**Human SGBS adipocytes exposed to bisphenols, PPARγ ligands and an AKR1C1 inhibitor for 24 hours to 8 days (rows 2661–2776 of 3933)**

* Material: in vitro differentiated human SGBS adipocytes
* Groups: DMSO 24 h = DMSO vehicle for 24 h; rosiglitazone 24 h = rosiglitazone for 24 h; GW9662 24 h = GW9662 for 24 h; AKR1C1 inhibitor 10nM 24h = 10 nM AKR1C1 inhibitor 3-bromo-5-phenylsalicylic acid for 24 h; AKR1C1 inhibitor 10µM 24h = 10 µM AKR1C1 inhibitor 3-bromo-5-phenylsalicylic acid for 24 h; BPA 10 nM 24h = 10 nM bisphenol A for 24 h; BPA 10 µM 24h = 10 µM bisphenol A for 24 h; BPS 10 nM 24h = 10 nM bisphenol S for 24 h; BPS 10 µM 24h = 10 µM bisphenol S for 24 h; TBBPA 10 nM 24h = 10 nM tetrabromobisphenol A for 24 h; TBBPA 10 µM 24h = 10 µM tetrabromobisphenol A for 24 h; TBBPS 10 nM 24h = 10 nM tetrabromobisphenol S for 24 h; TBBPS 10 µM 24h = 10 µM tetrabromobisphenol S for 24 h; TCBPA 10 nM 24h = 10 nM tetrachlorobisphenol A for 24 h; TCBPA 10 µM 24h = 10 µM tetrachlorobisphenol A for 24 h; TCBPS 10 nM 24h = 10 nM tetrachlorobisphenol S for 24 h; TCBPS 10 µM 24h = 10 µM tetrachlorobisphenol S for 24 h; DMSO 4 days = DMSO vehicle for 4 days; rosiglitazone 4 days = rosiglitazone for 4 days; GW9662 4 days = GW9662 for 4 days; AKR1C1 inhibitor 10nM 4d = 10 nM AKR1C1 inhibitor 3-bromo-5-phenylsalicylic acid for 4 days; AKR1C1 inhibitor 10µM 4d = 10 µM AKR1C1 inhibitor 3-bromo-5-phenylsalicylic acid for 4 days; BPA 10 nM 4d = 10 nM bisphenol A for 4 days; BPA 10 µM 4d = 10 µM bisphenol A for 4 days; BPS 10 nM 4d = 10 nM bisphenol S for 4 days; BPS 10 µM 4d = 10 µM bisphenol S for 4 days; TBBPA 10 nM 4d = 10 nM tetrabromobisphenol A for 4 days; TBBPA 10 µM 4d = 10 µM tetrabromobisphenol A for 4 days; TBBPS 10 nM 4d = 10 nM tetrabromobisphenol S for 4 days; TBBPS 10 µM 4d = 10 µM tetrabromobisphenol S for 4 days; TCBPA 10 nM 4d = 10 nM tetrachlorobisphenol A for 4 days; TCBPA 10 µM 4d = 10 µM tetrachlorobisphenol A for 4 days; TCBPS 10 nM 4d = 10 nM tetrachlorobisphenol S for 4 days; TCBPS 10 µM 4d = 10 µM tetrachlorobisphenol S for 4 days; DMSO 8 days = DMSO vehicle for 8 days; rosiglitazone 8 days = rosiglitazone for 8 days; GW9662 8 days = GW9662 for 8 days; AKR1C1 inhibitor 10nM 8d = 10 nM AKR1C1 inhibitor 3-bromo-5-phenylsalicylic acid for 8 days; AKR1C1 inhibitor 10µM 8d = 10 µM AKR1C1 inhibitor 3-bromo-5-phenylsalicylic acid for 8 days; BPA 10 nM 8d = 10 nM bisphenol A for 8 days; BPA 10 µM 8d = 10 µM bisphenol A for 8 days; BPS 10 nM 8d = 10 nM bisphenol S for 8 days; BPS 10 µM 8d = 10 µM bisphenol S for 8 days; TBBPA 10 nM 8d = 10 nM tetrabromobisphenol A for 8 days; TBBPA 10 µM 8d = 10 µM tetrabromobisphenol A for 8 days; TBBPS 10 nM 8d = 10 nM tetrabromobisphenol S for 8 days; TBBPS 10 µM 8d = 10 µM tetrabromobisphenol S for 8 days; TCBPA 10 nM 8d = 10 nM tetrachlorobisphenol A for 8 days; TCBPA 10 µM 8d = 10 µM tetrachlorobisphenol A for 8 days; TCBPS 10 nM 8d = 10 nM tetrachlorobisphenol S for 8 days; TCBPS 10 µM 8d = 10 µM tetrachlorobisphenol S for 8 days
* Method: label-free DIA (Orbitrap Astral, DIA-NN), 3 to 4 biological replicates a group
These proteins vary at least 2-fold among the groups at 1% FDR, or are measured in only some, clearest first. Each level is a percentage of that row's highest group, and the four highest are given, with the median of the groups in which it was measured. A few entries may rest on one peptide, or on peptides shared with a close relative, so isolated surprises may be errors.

Gene	Name	Levels
JAM3	Junctional adhesion molecule C	TBBPA 10 µM 8d (100), DMSO 8 days (100), BPA 10 µM 8d (91), GW9662 24 h (88), median of 51 (70)
CERS2	Ceramide synthase 2	DMSO 24 h (100), rosiglitazone 24 h (90), GW9662 24 h (85), BPA 10 µM 8d (84), median of 51 (73)
CDIPT	CDP-diacylglycerol--inositol 3-phosphatidyltransferase	TBBPA 10 µM 8d (100), AKR1C1 inhibitor 10nM 8d (74), TCBPA 10 µM 8d (73), BPA 10 nM 8d (71), median of 51 (58)
TAX1BP3	Tax1-binding protein 3	BPS 10 µM 4d (100), BPS 10 µM 24h (88), BPA 10 nM 4d (82), BPA 10 µM 4d (78), median of 51 (66)
MFSD14A	Hippocampus abundant transcript 1 protein	DMSO 24 h (100), TBBPS 10 nM 24h (99), GW9662 24 h (92), AKR1C1 inhibitor 10µM 4d (91), median of 51 (75)
MTPN	Myotrophin	TBBPS 10 µM 8d (100), TCBPA 10 nM 4d (77), TCBPS 10 µM 8d (75), BPA 10 nM 4d (71), median of 51 (54)
STX8	Syntaxin-8	TBBPA 10 µM 8d (100), TCBPA 10 µM 8d (76), BPS 10 nM 4d (74), TBBPA 10 µM 4d (72), median of 51 (68)
ARHGAP24	Rho GTPase-activating protein 24	TBBPA 10 µM 8d (100), BPA 10 nM 8d (78), TCBPA 10 nM 8d (77), BPS 10 nM 8d (75), median of 51 (56)
GPX1	Glutathione peroxidase 1	TCBPA 10 nM 24h (100), AKR1C1 inhibitor 10nM 24h (88), TCBPA 10 µM 24h (87), BPS 10 µM 24h (85), median of 51 (68)
UTP11	Probable U3 small nucleolar RNA-associated protein 11	AKR1C1 inhibitor 10µM 24h (100), AKR1C1 inhibitor 10nM 24h (92), DMSO 24 h (74), TCBPA 10 nM 24h (65), median of 51 (44)
TMOD3	Tropomodulin-3	AKR1C1 inhibitor 10nM 24h (100), AKR1C1 inhibitor 10µM 24h (95), TCBPS 10 nM 24h (90), BPS 10 µM 24h (86), median of 51 (64)
LUC7L	Putative RNA-binding protein Luc7-like 1	BPS 10 µM 24h (100), GW9662 8 days (97), TBBPS 10 µM 24h (97), TBBPS 10 nM 24h (96), median of 51 (79)
UTP18	U3 small nucleolar RNA-associated protein 18 homolog	AKR1C1 inhibitor 10nM 24h (100), AKR1C1 inhibitor 10µM 24h (92), DMSO 24 h (48), BPS 10 µM 24h (44), median of 51 (29)
CDO1	Cysteine dioxygenase type 1	TBBPA 10 µM 4d (100), TCBPA 10 µM 8d (87), TCBPA 10 µM 4d (67), TBBPA 10 µM 8d (55), median of 50 (39)
SGMS2	Phosphatidylcholine:ceramide cholinephosphotransferase 2	TBBPS 10 µM 4d (100), rosiglitazone 24 h (97), TCBPA 10 µM 24h (93), TCBPS 10 nM 24h (81), median of 46 (39)
RPS19BP1	Active regulator of SIRT1	rosiglitazone 24 h (100), DMSO 24 h (83), TCBPS 10 µM 24h (82), rosiglitazone 8 days (71), median of 51 (48)
BCL2L13	Bcl-2-like protein 13	rosiglitazone 8 days (100), DMSO 4 days (87), TBBPS 10 µM 8d (85), GW9662 4 days (83), median of 51 (68)
ATAT1	Alpha-tubulin N-acetyltransferase 1	AKR1C1 inhibitor 10nM 8d (100), AKR1C1 inhibitor 10µM 8d (95), TBBPS 10 nM 8d (93), GW9662 8 days (91), median of 51 (67)
SLC52A2	Solute carrier family 52, riboflavin transporter, member 2	TBBPS 10 nM 24h (100), BPS 10 µM 24h (100), TCBPA 10 µM 24h (90), TBBPA 10 nM 24h (84), median of 51 (66)
DBI	Acyl-CoA-binding protein	TBBPS 10 µM 8d (100), TCBPA 10 nM 8d (74), TBBPA 10 nM 8d (74), TCBPA 10 nM 4d (73), median of 51 (54)
CFAP36	Cilia- and flagella-associated protein 36	TBBPA 10 µM 8d (100), TBBPA 10 µM 4d (71), TCBPA 10 µM 8d (70), TCBPA 10 µM 4d (67), median of 51 (49)
MRPL54	Large ribosomal subunit protein mL54	rosiglitazone 8 days (100), TBBPS 10 µM 8d (92), TBBPA 10 µM 4d (89), TCBPS 10 nM 4d (89), median of 51 (72)
B4GALT7	Beta-1,4-galactosyltransferase 7	DMSO 24 h (100), TCBPS 10 µM 24h (95), TBBPA 10 µM 24h (95), AKR1C1 inhibitor 10µM 24h (91), median of 51 (77)
HINT2	Adenosine 5'-monophosphoramidase HINT2	TBBPS 10 µM 8d (100), TBBPA 10 µM 24h (98), TCBPA 10 nM 24h (88), TBBPA 10 nM 24h (84), median of 51 (54)
PPM1L	Protein phosphatase 1L	BPA 10 nM 8d (100), TBBPS 10 nM 8d (99), BPA 10 µM 8d (99), AKR1C1 inhibitor 10nM 8d (96), median of 51 (75)
KDELR3	ER lumen protein-retaining receptor 3	TBBPA 10 µM 8d (100), BPA 10 µM 8d (88), TCBPA 10 µM 8d (83), GW9662 24 h (82), median of 51 (58)
AKAP17A	A-kinase anchor protein 17A	TBBPA 10 µM 8d (100), BPS 10 nM 4d (99), TCBPS 10 nM 8d (95), BPA 10 nM 4d (94), median of 51 (75)
ISG15	Ubiquitin-like protein ISG15	rosiglitazone 4 days (100), TBBPA 10 µM 8d (99), TCBPA 10 µM 4d (88), AKR1C1 inhibitor 10µM 4d (81), median of 51 (58)
GLCCI1	Glucocorticoid-induced transcript 1 protein	AKR1C1 inhibitor 10nM 8d (100), BPA 10 nM 8d (93), BPA 10 µM 8d (89), TBBPS 10 nM 8d (84), median of 51 (64)
CIAO2B	Cytosolic iron-sulfur assembly component 2B	BPA 10 µM 24h (100), TBBPA 10 nM 24h (85), BPS 10 nM 24h (80), TCBPA 10 µM 24h (76), median of 51 (49)
PES1	Pescadillo homolog	AKR1C1 inhibitor 10µM 24h (100), AKR1C1 inhibitor 10nM 24h (97), TBBPA 10 µM 8d (71), DMSO 24 h (68), median of 51 (56)
SNAP29	Synaptosomal-associated protein 29	TCBPS 10 µM 24h (100), AKR1C1 inhibitor 10nM 24h (97), BPS 10 µM 24h (97), TBBPS 10 nM 24h (96), median of 51 (74)
SNIP1	Smad nuclear-interacting protein 1	AKR1C1 inhibitor 10µM 24h (100), BPS 10 µM 24h (98), TBBPS 10 nM 24h (96), TCBPS 10 nM 24h (86), median of 51 (65)
CBFB	Core-binding factor subunit beta	TBBPA 10 µM 8d (100), TCBPA 10 µM 8d (84), BPA 10 µM 24h (82), TCBPA 10 µM 24h (80), median of 51 (59)
TCTN3	Tectonic-3	DMSO 24 h (100), rosiglitazone 24 h (98), GW9662 24 h (88), BPA 10 nM 24h (83), median of 51 (65)
PIGR	Polymeric immunoglobulin receptor	TCBPA 10 µM 4d (100), TCBPA 10 nM 4d (99), BPS 10 nM 4d (32)
BORCS5	BLOC-1-related complex subunit 5	TCBPS 10 µM 4d (100), TBBPS 10 µM 8d (92), BPA 10 µM 4d (89), TBBPS 10 µM 4d (89), median of 51 (67)
PRKCSH	Glucosidase 2 subunit beta	TBBPS 10 µM 4d (100), BPS 10 µM 4d (94), TCBPS 10 µM 4d (93), BPS 10 nM 4d (89), median of 51 (79)
SEC14L2	SEC14-like protein 2	BPA 10 nM 24h (100), BPA 10 nM 8d (99), TBBPA 10 µM 8d (94), TCBPA 10 µM 24h (93), median of 51 (77)
SEMA7A	Semaphorin-7A	AKR1C1 inhibitor 10nM 24h (100), TCBPA 10 µM 8d (89), BPS 10 nM 24h (87), AKR1C1 inhibitor 10µM 24h (79), median of 51 (39)
TRMT112	Multifunctional methyltransferase subunit TRM112-like protein	BPA 10 µM 24h (100), BPS 10 nM 24h (84), TBBPA 10 nM 24h (81), TBBPS 10 µM 8d (80), median of 51 (53)
EIF4E3	Eukaryotic translation initiation factor 4E type 3	rosiglitazone 8 days (100), TBBPA 10 nM 8d (79), BPS 10 µM 8d (79), AKR1C1 inhibitor 10µM 8d (77), median of 51 (60)
KLHL18	Kelch-like protein 18	TCBPS 10 µM 4d (100), TBBPA 10 nM 8d (99), rosiglitazone 24 h (99), TCBPS 10 nM 24h (96), median of 51 (81)
TLCD3A	TLC domain-containing protein 3A	TBBPA 10 µM 8d (100), DMSO 24 h (94), TCBPA 10 nM 24h (85), rosiglitazone 24 h (74), median of 51 (47)
SPAG7	Sperm-associated antigen 7	rosiglitazone 8 days (100), TCBPS 10 µM 24h (96), TBBPS 10 µM 24h (94), BPA 10 nM 24h (93), median of 51 (73)
AK5	Adenylate kinase isoenzyme 5	TCBPA 10 µM 8d (100), TBBPA 10 µM 8d (84), TCBPA 10 µM 4d (83), TBBPA 10 µM 24h (77), median of 50 (44)
YIPF2	Protein YIPF2	AKR1C1 inhibitor 10nM 8d (100), AKR1C1 inhibitor 10µM 8d (83), TCBPS 10 µM 8d (74), TBBPA 10 µM 8d (74), median of 40 (44)
CHAC2	Glutathione-specific gamma-glutamylcyclotransferase 2	BPS 10 µM 24h (100), rosiglitazone 24 h (87), TCBPA 10 µM 24h (86), TBBPS 10 µM 4d (85), median of 51 (69)
SPNS1	Protein spinster homolog 1	TBBPA 10 µM 8d (100), BPS 10 nM 8d (74), BPA 10 nM 8d (72), BPA 10 µM 8d (72), median of 51 (61)
BTF3L4	Transcription factor BTF3 homolog 4	DMSO 24 h (100), rosiglitazone 24 h (96), GW9662 24 h (88), DMSO 8 days (75), median of 51 (58)
TRPS1	Zinc finger transcription factor Trps1	TBBPA 10 nM 8d (100), GW9662 8 days (97), BPA 10 nM 8d (95), TCBPA 10 nM 8d (95), median of 51 (77)
SAYSD1	SAYSvFN domain-containing protein 1	TBBPA 10 µM 8d (100), rosiglitazone 8 days (92), TCBPA 10 µM 8d (89), TBBPS 10 µM 8d (86), median of 51 (66)
PCMT1	Protein-L-isoaspartate(D-aspartate) O-methyltransferase	BPA 10 µM 24h (100), TBBPA 10 nM 24h (84), BPA 10 nM 24h (80), TCBPA 10 nM 24h (74), median of 51 (53)
CMSS1	Protein CMSS1	TBBPA 10 µM 8d (100), TCBPA 10 µM 8d (79), TBBPA 10 µM 4d (74), TCBPA 10 nM 24h (71), median of 51 (48)
UTP6	U3 small nucleolar RNA-associated protein 6 homolog	AKR1C1 inhibitor 10µM 24h (100), AKR1C1 inhibitor 10nM 24h (90), TBBPS 10 nM 24h (64), BPS 10 µM 24h (55), median of 51 (37)
CHCHD2	Coiled-coil-helix-coiled-coil-helix domain-containing protein 2	BPA 10 nM 8d (100), BPA 10 µM 8d (95), AKR1C1 inhibitor 10nM 8d (90), BPS 10 nM 8d (89), median of 51 (60)
PLPP7	Inactive phospholipid phosphatase 7	rosiglitazone 24 h (100), BPS 10 nM 24h (99), rosiglitazone 4 days (98), TBBPS 10 µM 24h (95), median of 50 (79)
SLC2A10	Solute carrier family 2, facilitated glucose transporter member 10	TCBPA 10 µM 8d (100), BPA 10 µM 8d (97), TCBPA 10 µM 4d (94), TBBPA 10 µM 4d (83), median of 51 (63)
PJA1	E3 ubiquitin-protein ligase Praja-1	rosiglitazone 24 h (100), rosiglitazone 4 days (73), DMSO 24 h (69), AKR1C1 inhibitor 10nM 24h (64), median of 51 (45)
TMEM167B	Protein kish-B	TBBPA 10 µM 8d (100), TCBPA 10 µM 4d (85), TBBPA 10 µM 4d (79), TCBPA 10 µM 8d (77), median of 51 (59)
SLC19A2	Thiamine transporter 1	TCBPS 10 nM 24h (100), rosiglitazone 24 h (96), BPA 10 µM 24h (89), TBBPS 10 µM 24h (87), median of 51 (47)
CBX8	Chromobox protein homolog 8	AKR1C1 inhibitor 10nM 8d (100), BPS 10 nM 4d (98), TBBPA 10 nM 8d (97), BPS 10 nM 8d (93), median of 51 (75)
RWDD1	RWD domain-containing protein 1	BPA 10 nM 8d (100), DMSO 4 days (90), TBBPA 10 µM 8d (83), TCBPS 10 nM 8d (79), median of 51 (50)
CDC42EP2	Cdc42 effector protein 2	GW9662 4 days (100), TCBPA 10 nM 24h (92), AKR1C1 inhibitor 10nM 24h (91), TBBPS 10 µM 8d (88), median of 51 (72)
UBE2E2	Ubiquitin-conjugating enzyme E2 E2	rosiglitazone 8 days (100), rosiglitazone 4 days (86), TBBPS 10 µM 24h (76), TCBPA 10 µM 24h (76), median of 51 (65)
RAD23A	UV excision repair protein RAD23 homolog A	TBBPA 10 nM 4d (100), BPA 10 nM 4d (94), BPS 10 µM 4d (93), TCBPA 10 nM 4d (91), median of 51 (65)
PTGES	Prostaglandin E synthase	TBBPA 10 µM 8d (100), TCBPA 10 µM 4d (88), TCBPA 10 µM 8d (87), TBBPA 10 µM 4d (80), median of 51 (62)
NAGPA	N-acetylglucosamine-1-phosphodiester alpha-N-acetylglucosaminidase	BPA 10 µM 8d (100), BPA 10 µM 4d (90), AKR1C1 inhibitor 10nM 8d (88), TCBPS 10 nM 4d (83), median of 51 (68)
ATP10A	Phospholipid-transporting ATPase VA	TCBPA 10 µM 8d (100), TBBPA 10 µM 4d (86), TCBPA 10 µM 4d (76), TCBPA 10 nM 24h (70), median of 51 (50)
TCEAL3	Transcription elongation factor A protein-like 3	GW9662 24 h (100), AKR1C1 inhibitor 10nM 24h (99), BPS 10 µM 24h (97), rosiglitazone 24 h (92), median of 51 (71)
ZC3H12A	Endoribonuclease ZC3H12A	TBBPS 10 nM 8d (100), TCBPA 10 nM 8d (98), AKR1C1 inhibitor 10nM 8d (93), TBBPA 10 nM 8d (93), median of 51 (68)
MRPS6	Small ribosomal subunit protein bS6m	TBBPS 10 µM 8d (100), rosiglitazone 8 days (92), TCBPS 10 µM 8d (91), BPS 10 µM 8d (89), median of 51 (72)
CD58	Lymphocyte function-associated antigen 3	TBBPA 10 µM 8d (100), DMSO 24 h (85), GW9662 24 h (83), BPA 10 nM 24h (74), median of 51 (57)
HINT1	Adenosine 5'-monophosphoramidase HINT1	BPA 10 µM 24h (100), TBBPA 10 nM 24h (98), TBBPA 10 µM 24h (97), BPA 10 nM 24h (96), median of 51 (49)
SLC25A19	Mitochondrial thiamine pyrophosphate carrier	TBBPA 10 µM 8d (100), TCBPA 10 µM 8d (87), TBBPA 10 µM 4d (84), TCBPA 10 µM 4d (78), median of 51 (62)
GAS2L1	GAS2-like protein 1	rosiglitazone 8 days (100), TCBPA 10 nM 8d (97), TCBPS 10 nM 4d (96), AKR1C1 inhibitor 10µM 8d (96), median of 51 (88)
BLVRB	Flavin reductase (NADPH)	rosiglitazone 8 days (100), rosiglitazone 24 h (86), TBBPS 10 µM 8d (82), DMSO 24 h (82), median of 51 (63)
ATG101	Autophagy-related protein 101	TBBPA 10 µM 8d (100), TCBPA 10 µM 8d (87), TBBPA 10 µM 4d (76), BPS 10 µM 8d (72), median of 51 (63)
C1QTNF5	Complement C1q tumor necrosis factor-related protein 5	BPA 10 nM 8d (100), BPA 10 nM 4d (89), TCBPA 10 µM 4d (82), BPS 10 nM 8d (81), median of 51 (54)
TTC1	Tetratricopeptide repeat protein 1	TCBPS 10 µM 4d (100), TBBPA 10 nM 4d (93), TBBPS 10 µM 4d (92), BPS 10 µM 4d (92), median of 51 (48)
SDHAF1	Succinate dehydrogenase assembly factor 1, mitochondrial	TCBPA 10 µM 8d (100), TBBPA 10 µM 8d (94), AKR1C1 inhibitor 10nM 8d (91), AKR1C1 inhibitor 10µM 8d (86), median of 51 (62)
UBE2F	NEDD8-conjugating enzyme UBE2F	BPS 10 nM 4d (100), TBBPS 10 µM 8d (98), TCBPS 10 µM 4d (97), TBBPS 10 µM 4d (96), median of 51 (80)
NSA2	Ribosome biogenesis protein NSA2 homolog	AKR1C1 inhibitor 10nM 24h (100), AKR1C1 inhibitor 10µM 24h (96), DMSO 24 h (92), TCBPS 10 µM 24h (85), median of 51 (58)
GAP43	Neuromodulin	BPA 10 µM 24h (100), BPA 10 nM 24h (92), TBBPA 10 µM 24h (88), TBBPS 10 µM 24h (87), median of 51 (54)
SRPX	Sushi repeat-containing protein SRPX	TBBPA 10 µM 8d (100), AKR1C1 inhibitor 10µM 24h (80), AKR1C1 inhibitor 10nM 24h (77), BPS 10 nM 8d (76), median of 51 (56)
GOLM2	Protein GOLM2	TBBPA 10 µM 8d (100), TBBPA 10 µM 4d (97), TCBPA 10 µM 8d (94), rosiglitazone 24 h (80), median of 51 (63)
RIDA	2-iminobutanoate/2-iminopropanoate deaminase	TBBPA 10 µM 8d (100), TCBPA 10 µM 8d (75), TBBPS 10 µM 8d (74), BPA 10 nM 8d (70), median of 51 (46)
C11orf98	Uncharacterized protein C11orf98	TBBPA 10 µM 8d (100), TCBPA 10 µM 8d (76), TBBPA 10 µM 4d (72), TCBPA 10 µM 4d (72), median of 51 (52)
TMCO6	Transmembrane and coiled-coil domain-containing protein 6	rosiglitazone 8 days (100), rosiglitazone 24 h (100), TBBPS 10 µM 8d (92), TBBPA 10 nM 24h (91), median of 50 (61)
B4GALT4	Beta-1,4-galactosyltransferase 4	TBBPA 10 µM 4d (100), TCBPA 10 µM 4d (97), TCBPA 10 µM 8d (97), TCBPS 10 nM 24h (86), median of 51 (55)
MFAP2	Microfibrillar-associated protein 2	TBBPA 10 µM 8d (100), TCBPS 10 nM 8d (40), TCBPA 10 µM 8d (39), AKR1C1 inhibitor 10nM 8d (39), median of 51 (26)
NAPB	Beta-soluble NSF attachment protein	TBBPA 10 µM 8d (100), TCBPA 10 µM 8d (98), rosiglitazone 8 days (81), BPA 10 µM 8d (78), median of 51 (62)
NDUFA4	Cytochrome c oxidase subunit NDUFA4	TCBPS 10 µM 4d (100), TCBPA 10 nM 4d (94), BPS 10 µM 4d (94), TBBPS 10 nM 4d (94), median of 51 (74)
NOL10	Nucleolar protein 10	AKR1C1 inhibitor 10nM 24h (100), AKR1C1 inhibitor 10µM 24h (95), DMSO 24 h (71), TBBPA 10 µM 8d (61), median of 51 (41)
GALNT10	Polypeptide N-acetylgalactosaminyltransferase 10	TCBPA 10 µM 8d (100), AKR1C1 inhibitor 10nM 24h (97), TBBPA 10 µM 4d (97), TBBPA 10 µM 24h (94), median of 51 (78)
DCUN1D4	DCN1-like protein 4	TCBPA 10 µM 8d (100), TBBPA 10 µM 4d (92), TCBPA 10 µM 4d (86), GW9662 4 days (72), median of 51 (57)
PDRG1	p53 and DNA damage-regulated protein 1	BPS 10 µM 24h (100), TCBPS 10 µM 24h (96), TBBPS 10 µM 8d (92), TCBPS 10 µM 4d (92), median of 51 (62)
SLC1A1	Excitatory amino acid transporter 3	AKR1C1 inhibitor 10µM 24h (100), BPA 10 nM 4d (89), BPS 10 µM 24h (84), GW9662 4 days (82), median of 51 (67)
LRRC8E	Volume-regulated anion channel subunit LRRC8E	BPA 10 µM 8d (100), TCBPA 10 nM 8d (96), TCBPS 10 nM 8d (96), TCBPA 10 nM 4d (94), median of 50 (61)
STAM	Signal transducing adapter molecule 1	TCBPS 10 µM 4d (100), BPS 10 nM 4d (91), BPS 10 µM 4d (91), BPA 10 µM 4d (90), median of 51 (70)
UBE2R2	Ubiquitin-conjugating enzyme E2 R2	TCBPS 10 nM 8d (100), TBBPS 10 µM 8d (93), DMSO 4 days (85), BPA 10 nM 8d (80), median of 51 (56)
AP5B1	AP-5 complex subunit beta-1	TBBPS 10 nM 8d (100), BPA 10 nM 8d (94), TCBPA 10 nM 8d (91), AKR1C1 inhibitor 10µM 8d (90), median of 51 (73)
MRS2	Magnesium transporter MRS2 homolog, mitochondrial	TBBPS 10 µM 24h (100), GW9662 24 h (99), GW9662 8 days (96), GW9662 4 days (95), median of 51 (78)
TIMM10B	Mitochondrial import inner membrane translocase subunit Tim10 B	TCBPA 10 nM 24h (100), BPA 10 µM 24h (85), rosiglitazone 8 days (81), TCBPA 10 µM 24h (78), median of 51 (52)
NSMCE4A	Non-structural maintenance of chromosomes element 4 homolog A	DMSO 8 days (100), AKR1C1 inhibitor 10µM 24h (98), rosiglitazone 24 h (84), TCBPA 10 µM 24h (78), median of 32 (47)
RGL2	Ral guanine nucleotide dissociation stimulator-like 2	BPA 10 µM 8d (100), BPA 10 nM 8d (94), TCBPA 10 µM 8d (92), DMSO 8 days (91), median of 51 (70)
USP13	Ubiquitin carboxyl-terminal hydrolase 13	TBBPS 10 µM 24h (100), TBBPA 10 nM 24h (99), TCBPS 10 µM 8d (98), TBBPS 10 µM 4d (96), median of 51 (85)
RAB3IP	Rab-3A-interacting protein	TBBPA 10 µM 8d (100), TCBPA 10 µM 8d (91), TBBPA 10 µM 4d (87), BPS 10 µM 4d (83), median of 51 (48)
ASAP2	Arf-GAP with SH3 domain, ANK repeat and PH domain-containing protein 2	DMSO 8 days (100), TCBPS 10 nM 8d (90), DMSO 4 days (88), TCBPA 10 nM 4d (87), median of 51 (75)
C19orf47	Uncharacterized protein C19orf47	DMSO 24 h (100), TCBPS 10 nM 24h (86), rosiglitazone 24 h (85), rosiglitazone 4 days (74), median of 51 (48)
ARSD	Arylsulfatase D	BPA 10 µM 8d (100), BPA 10 nM 8d (90), AKR1C1 inhibitor 10µM 8d (84), BPS 10 µM 8d (83), median of 51 (70)
ATP5MJ	ATP synthase F(0) complex subunit j, mitochondrial	rosiglitazone 8 days (100), AKR1C1 inhibitor 10nM 8d (98), TCBPS 10 µM 8d (93), AKR1C1 inhibitor 10µM 8d (91), median of 51 (66)
SLC46A1	Proton-coupled folate transporter	TBBPA 10 µM 8d (100), DMSO 24 h (96), TCBPA 10 µM 8d (89), rosiglitazone 24 h (81), median of 51 (60)
PEF1	Peflin	TBBPA 10 µM 4d (100), TBBPA 10 nM 4d (98), DMSO 4 days (96), BPS 10 µM 4d (96), median of 51 (65)
SELENOI	Ethanolaminephosphotransferase 1	rosiglitazone 8 days (100), TBBPA 10 µM 8d (83), GW9662 24 h (76), DMSO 24 h (73), median of 51 (45)
COL2A1	Collagen alpha-1(II) chain	GW9662 24 h (100), TCBPA 10 µM 24h (94), AKR1C1 inhibitor 10nM 24h (90), BPS 10 nM 24h (90), median of 50 (47)